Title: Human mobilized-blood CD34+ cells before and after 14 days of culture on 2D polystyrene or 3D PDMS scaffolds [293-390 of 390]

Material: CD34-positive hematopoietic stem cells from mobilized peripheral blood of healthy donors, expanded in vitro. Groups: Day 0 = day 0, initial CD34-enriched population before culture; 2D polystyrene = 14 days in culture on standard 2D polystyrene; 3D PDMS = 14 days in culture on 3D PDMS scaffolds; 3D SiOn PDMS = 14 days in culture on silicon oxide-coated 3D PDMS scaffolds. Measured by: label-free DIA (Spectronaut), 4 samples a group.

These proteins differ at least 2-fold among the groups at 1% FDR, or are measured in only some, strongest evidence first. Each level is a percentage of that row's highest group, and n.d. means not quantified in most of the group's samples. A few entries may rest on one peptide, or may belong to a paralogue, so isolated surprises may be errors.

Probable ATP-dependent RNA helicase DDX56 (DDX56): Day 0 = 100, 2D polystyrene = 47, 3D PDMS = 46, 3D SiOn PDMS = 48; Xaa-Pro dipeptidase (PEPD): Day 0 = 39, 2D polystyrene = 82, 3D PDMS = 100, 3D SiOn PDMS = 98; RNA/RNP complex-1-interacting phosphatase (DUSP11): Day 0 = 100, 2D polystyrene = 46, 3D PDMS = 44, 3D SiOn PDMS = 43; Copper-transporting ATPase 1 (ATP7A): Day 0 = 43, 2D polystyrene = 84, 3D PDMS = 95, 3D SiOn PDMS = 100; Protein SET (SET): Day 0 = 100, 2D polystyrene = 44, 3D PDMS = 47, 3D SiOn PDMS = 54; Polypeptide N-acetylgalactosaminyltransferase 10 (GALNT10): Day 0 = 41, 2D polystyrene = 100, 3D PDMS = 100, 3D SiOn PDMS = 93; Protein Niban 1 (NIBAN1): Day 0 = 45, 2D polystyrene = 100, 3D PDMS = 85, 3D SiOn PDMS = 89; Motile sperm domain-containing protein 2 (MOSPD2): Day 0 = 49, 2D polystyrene = 88, 3D PDMS = 100, 3D SiOn PDMS = 81; Testis-specific Y-encoded-like protein 5 (TSPYL5): Day 0 = 100, 2D polystyrene = 50, 3D PDMS = 55, 3D SiOn PDMS = 45; DNA methyltransferase 1-associated protein 1 (DMAP1): Day 0 = 100, 2D polystyrene = 57, 3D PDMS = 57, 3D SiOn PDMS = 44.
PRKC apoptosis WT1 regulator protein (PAWR): Day 0 = 100, 2D polystyrene = 47, 3D PDMS = 45, 3D SiOn PDMS = 54; Myc-associated zinc finger protein (MAZ): Day 0 = 100, 2D polystyrene = 48, 3D PDMS = 41, 3D SiOn PDMS = 48; UPF0729 protein C18orf32 (C18orf32): Day 0 = 48, 2D polystyrene = 84, 3D PDMS = 100, 3D SiOn PDMS = 94; Metastasis-associated protein MTA1 (MTA1): Day 0 = 100, 2D polystyrene = 54, 3D PDMS = 49, 3D SiOn PDMS = 48; Ribosomal protein eL42-like (RPL36AL): Day 0 = 100, 2D polystyrene = 46, 3D PDMS = 47, 3D SiOn PDMS = 41; Integral membrane protein GPR180 (GPR180): Day 0 = 42, 2D polystyrene = 99, 3D PDMS = 97, 3D SiOn PDMS = 100; Tyrosine-protein phosphatase non-receptor type 7 (PTPN7): Day 0 = 45, 2D polystyrene = 94, 3D PDMS = 85, 3D SiOn PDMS = 100; Pyridoxal-dependent decarboxylase domain-containing protein 1 (PDXDC1): Day 0 = 42, 2D polystyrene = 91, 3D PDMS = 97, 3D SiOn PDMS = 100; Long-chain fatty acid transport protein 3 (SLC27A3): Day 0 = 47, 2D polystyrene = 76, 3D PDMS = 92, 3D SiOn PDMS = 100; Integrin alpha-M (ITGAM): Day 0 = 43, 2D polystyrene = 100, 3D PDMS = 87, 3D SiOn PDMS = 83.
Nuclear receptor coactivator 5 (NCOA5): Day 0 = 100, 2D polystyrene = 49, 3D PDMS = 46, 3D SiOn PDMS = 48; V-type proton ATPase subunit G 1 (ATP6V1G1): Day 0 = 49, 2D polystyrene = 92, 3D PDMS = 100, 3D SiOn PDMS = 98; 6-phosphofructo-2-kinase/fructose-2,6-bisphosphatase 2 (PFKFB2): Day 0 = 48, 2D polystyrene = 80, 3D PDMS = 86, 3D SiOn PDMS = 100; Epididymis-specific alpha-mannosidase (MAN2B2): Day 0 = 45, 2D polystyrene = 100, 3D PDMS = 90, 3D SiOn PDMS = 90; Prosaposin (PSAP): Day 0 = 45, 2D polystyrene = 72, 3D PDMS = 100, 3D SiOn PDMS = 100; Transmembrane 7 superfamily member 3 (TM7SF3): Day 0 = 42, 2D polystyrene = 100, 3D PDMS = 93, 3D SiOn PDMS = 85; Leukocyte surface antigen CD53 (CD53): Day 0 = 45, 2D polystyrene = 100, 3D PDMS = 93, 3D SiOn PDMS = 93; Nucleolar protein 16 (NOP16): Day 0 = 100, 2D polystyrene = 52, 3D PDMS = 49, 3D SiOn PDMS = 50; Mevalonate kinase (MVK): Day 0 = 47, 2D polystyrene = 71, 3D PDMS = 100, 3D SiOn PDMS = 82; Krueppel-like factor 16 (KLF16): Day 0 = 100, 2D polystyrene = 46, 3D PDMS = 50, 3D SiOn PDMS = 49.
Mammalian ependymin-related protein 1 (EPDR1): Day 0 = 49, 2D polystyrene = 90, 3D PDMS = 100, 3D SiOn PDMS = 96; 1-acyl-sn-glycerol-3-phosphate acyltransferase alpha (AGPAT1): Day 0 = 48, 2D polystyrene = 81, 3D PDMS = 98, 3D SiOn PDMS = 100; Zinc transporter SLC39A7 (SLC39A7): Day 0 = 48, 2D polystyrene = 87, 3D PDMS = 100, 3D SiOn PDMS = 95; Vacuolar protein sorting-associated protein 26C (VPS26C): Day 0 = 41, 2D polystyrene = 100, 3D PDMS = 88, 3D SiOn PDMS = 85; Major facilitator superfamily domain-containing protein 6 (MFSD6): Day 0 = 44, 2D polystyrene = 76, 3D PDMS = 100, 3D SiOn PDMS = 86; Palmitoyltransferase ZDHHC13 (ZDHHC13): Day 0 = 100, 2D polystyrene = 46, 3D PDMS = 44, 3D SiOn PDMS = 66; Testis-specific Y-encoded-like protein 1 (TSPYL1): Day 0 = 100, 2D polystyrene = 44, 3D PDMS = 46, 3D SiOn PDMS = 52; Claudin domain-containing protein 1 (CLDND1): Day 0 = 43, 2D polystyrene = 100, 3D PDMS = 88, 3D SiOn PDMS = 78; Zinc finger protein 316 (ZNF316): Day 0 = 100, 2D polystyrene = 44, 3D PDMS = 53, 3D SiOn PDMS = 64; Damage-control phosphatase ARMT1 (ARMT1): Day 0 = 44, 2D polystyrene = 83, 3D PDMS = 92, 3D SiOn PDMS = 100.
Glutamine--fructose-6-phosphate aminotransferase [isomerizing] 1 (GFPT1): Day 0 = 45, 2D polystyrene = 93, 3D PDMS = 99, 3D SiOn PDMS = 100; Ras-related protein Rab-31 (RAB31): Day 0 = 43, 2D polystyrene = 97, 3D PDMS = 95, 3D SiOn PDMS = 100; Nuclease EXOG, mitochondrial (EXOG): Day 0 = 100, 2D polystyrene = 53, 3D PDMS = 48, 3D SiOn PDMS = 48; Rab-like protein 2A (RABL2A/RABL2B): Day 0 = 48, 2D polystyrene = 100, 3D PDMS = 98, 3D SiOn PDMS = 91; Myeloid leukemia factor 2 (MLF2): Day 0 = 100, 2D polystyrene = 47, 3D PDMS = 50, 3D SiOn PDMS = 50; ATPase family AAA domain-containing protein 3B (ATAD3B): Day 0 = 100, 2D polystyrene = 47, 3D PDMS = 48, 3D SiOn PDMS = 59; Lymphoid-specific helicase (HELLS): Day 0 = 100, 2D polystyrene = 66, 3D PDMS = 47, 3D SiOn PDMS = 53; Dehydrogenase/reductase SDR family member 7 (DHRS7): Day 0 = 45, 2D polystyrene = 100, 3D PDMS = 98, 3D SiOn PDMS = 92; Calumenin (CALU): Day 0 = 43, 2D polystyrene = 92, 3D PDMS = 92, 3D SiOn PDMS = 100; Inositol polyphosphate 4-phosphatase type II (INPP4B): Day 0 = 100, 2D polystyrene = 44, 3D PDMS = 51, 3D SiOn PDMS = 54.
Tryptophan--tRNA ligase, cytoplasmic (WARS1): Day 0 = 48, 2D polystyrene = 100, 3D PDMS = 81, 3D SiOn PDMS = 79; Ribosome production factor 1 (RPF1): Day 0 = 100, 2D polystyrene = 55, 3D PDMS = 49, 3D SiOn PDMS = 48; Dimethyladenosine transferase (DIMT1): Day 0 = 100, 2D polystyrene = 52, 3D PDMS = 45, 3D SiOn PDMS = 45; Spectrin alpha chain, non-erythrocytic 1 (SPTAN1): Day 0 = 100, 2D polystyrene = 51, 3D PDMS = 49, 3D SiOn PDMS = 50; Breakpoint cluster region protein (BCR): Day 0 = 100, 2D polystyrene = 49, 3D PDMS = 58, 3D SiOn PDMS = 55; Forkhead box protein P1 (FOXP1): Day 0 = 100, 2D polystyrene = 52, 3D PDMS = 47, 3D SiOn PDMS = 49; Progranulin (GRN): Day 0 = 46, 2D polystyrene = 95, 3D PDMS = 97, 3D SiOn PDMS = 100; Ubiquitin-associated domain-containing protein 1 (UBAC1): Day 0 = 45, 2D polystyrene = 69, 3D PDMS = 100, 3D SiOn PDMS = 92; Calcium-regulated heat-stable protein 1 (CARHSP1): Day 0 = 48, 2D polystyrene = 99, 3D PDMS = 100, 3D SiOn PDMS = 94; Spectrin beta chain, non-erythrocytic 1 (SPTBN1): Day 0 = 100, 2D polystyrene = 56, 3D PDMS = 49, 3D SiOn PDMS = 48.
Lysosome-associated membrane glycoprotein 1 (LAMP1): Day 0 = 45, 2D polystyrene = 81, 3D PDMS = 100, 3D SiOn PDMS = 85; ATP-dependent 6-phosphofructokinase, platelet type (PFKP): Day 0 = 49, 2D polystyrene = 80, 3D PDMS = 94, 3D SiOn PDMS = 100; tRNA-splicing endonuclease subunit Sen34 (TSEN34): Day 0 = 100, 2D polystyrene = 52, 3D PDMS = 49, 3D SiOn PDMS = 60; DnaJ homolog subfamily A member 1 (DNAJA1): Day 0 = 100, 2D polystyrene = 55, 3D PDMS = 51, 3D SiOn PDMS = 48; Hydroxymethylglutaryl-CoA lyase, mitochondrial (HMGCL): Day 0 = 47, 2D polystyrene = 78, 3D PDMS = 100, 3D SiOn PDMS = 85; Protein phosphatase 1 regulatory subunit 3D (PPP1R3D): Day 0 = 47, 2D polystyrene = 100, 3D PDMS = 95, 3D SiOn PDMS = 96; GDP-fucose protein O-fucosyltransferase 2 (POFUT2): Day 0 = 49, 2D polystyrene = 83, 3D PDMS = 100, 3D SiOn PDMS = 97; Thioredoxin domain-containing protein 12 (TXNDC12): Day 0 = 45, 2D polystyrene = 100, 3D PDMS = 90, 3D SiOn PDMS = 96; Protein kinase C alpha type (PRKCA): Day 0 = 47, 2D polystyrene = 100, 3D PDMS = 94, 3D SiOn PDMS = 89; Double-stranded RNA-specific editase 1 (ADARB1): Day 0 = 46, 2D polystyrene = 89, 3D PDMS = 100, 3D SiOn PDMS = 96.
Tripeptidyl-peptidase 1 (TPP1): Day 0 = 48, 2D polystyrene = 76, 3D PDMS = 100, 3D SiOn PDMS = 94; Cytochrome b5 reductase 4 (CYB5R4): Day 0 = 49, 2D polystyrene = 100, 3D PDMS = 88, 3D SiOn PDMS = 84; Serine/threonine-protein phosphatase 2B catalytic subunit beta isoform (PPP3CB): Day 0 = 49, 2D polystyrene = 99, 3D PDMS = 100, 3D SiOn PDMS = 81; GRB2-related adapter protein 2 (GRAP2): Day 0 = 45, 2D polystyrene = 93, 3D PDMS = 92, 3D SiOn PDMS = 100; Ankyrin-1 (ANK1): Day 0 = 48, 2D polystyrene = 93, 3D PDMS = 91, 3D SiOn PDMS = 100; V-type proton ATPase 116 kDa subunit a 2 (ATP6V0A2): Day 0 = 47, 2D polystyrene = 86, 3D PDMS = 100, 3D SiOn PDMS = 87; FYVE and coiled-coil domain-containing protein 1 (FYCO1): Day 0 = 49, 2D polystyrene = 100, 3D PDMS = 96, 3D SiOn PDMS = 92; Allograft inflammatory factor 1 (AIF1): Day 0 = 49, 2D polystyrene = 98, 3D PDMS = 93, 3D SiOn PDMS = 100; Zinc finger protein with KRAB and SCAN domains 1 (ZKSCAN1): Day 0 = 100, 2D polystyrene = 56, 3D PDMS = 47, 3D SiOn PDMS = 47; Zinc transporter ZIP11 (SLC39A11): Day 0 = 47, 2D polystyrene = 100, 3D PDMS = 100, 3D SiOn PDMS = 89.
5-hydroxymethyl-dUMP N-hydrolase (DNPH1): Day 0 = 100, 2D polystyrene = 56, 3D PDMS = 49, 3D SiOn PDMS = 53; E3 ubiquitin-protein ligase RNF5 (RNF5): Day 0 = 47, 2D polystyrene = 74, 3D PDMS = 100, 3D SiOn PDMS = 89; Deoxynucleoside triphosphate triphosphohydrolase SAMHD1 (SAMHD1): Day 0 = 50, 2D polystyrene = 100, 3D PDMS = 89, 3D SiOn PDMS = 86; Protein disulfide-isomerase A4 (PDIA4): Day 0 = 46, 2D polystyrene = 100, 3D PDMS = 97, 3D SiOn PDMS = 93; Cytoplasmic protein NCK2 (NCK2): Day 0 = 100, 2D polystyrene = 46, 3D PDMS = 61, 3D SiOn PDMS = 79; Arf-GAP with SH3 domain, ANK repeat and PH domain-containing protein 1 (ASAP1): Day 0 = 50, 2D polystyrene = 92, 3D PDMS = 100, 3D SiOn PDMS = 97; Ras-related protein Rab-37 (RAB37): Day 0 = 46, 2D polystyrene = 100, 3D PDMS = 89, 3D SiOn PDMS = 67; Cation-independent mannose-6-phosphate receptor (IGF2R): Day 0 = 47, 2D polystyrene = 87, 3D PDMS = 100, 3D SiOn PDMS = 96; Ribonuclease inhibitor (RNH1): Day 0 = 50, 2D polystyrene = 76, 3D PDMS = 80, 3D SiOn PDMS = 100; Iron-sulfur cluster assembly 1 homolog, mitochondrial (ISCA1): Day 0 = 50, 2D polystyrene = 90, 3D PDMS = 77, 3D SiOn PDMS = 100.
Zinc finger protein 609 (ZNF609): Day 0 = 100, 2D polystyrene = 60, 3D PDMS = 51, 3D SiOn PDMS = 49; Oxysterol-binding protein-related protein 3 (OSBPL3): Day 0 = 47, 2D polystyrene = 100, 3D PDMS = 93, 3D SiOn PDMS = 89; SAM domain-containing protein SAMSN-1 (SAMSN1): Day 0 = 50, 2D polystyrene = 86, 3D PDMS = 94, 3D SiOn PDMS = 100; Pre-mRNA-splicing factor SLU7 (SLU7): Day 0 = 100, 2D polystyrene = 69, 3D PDMS = 49, 3D SiOn PDMS = 64; H/ACA ribonucleoprotein complex subunit 1 (GAR1): Day 0 = 100, 2D polystyrene = 49, 3D PDMS = 50, 3D SiOn PDMS = 49; Cytohesin-4 (CYTH4): Day 0 = 49, 2D polystyrene = 72, 3D PDMS = 100, 3D SiOn PDMS = 92; Methylcrotonoyl-CoA carboxylase beta chain, mitochondrial (MCCC2): Day 0 = 100, 2D polystyrene = 50, 3D PDMS = 54, 3D SiOn PDMS = 51; Zinc finger protein 362 (ZNF362): Day 0 = 100, 2D polystyrene = 50, 3D PDMS = 56, 3D SiOn PDMS = 57.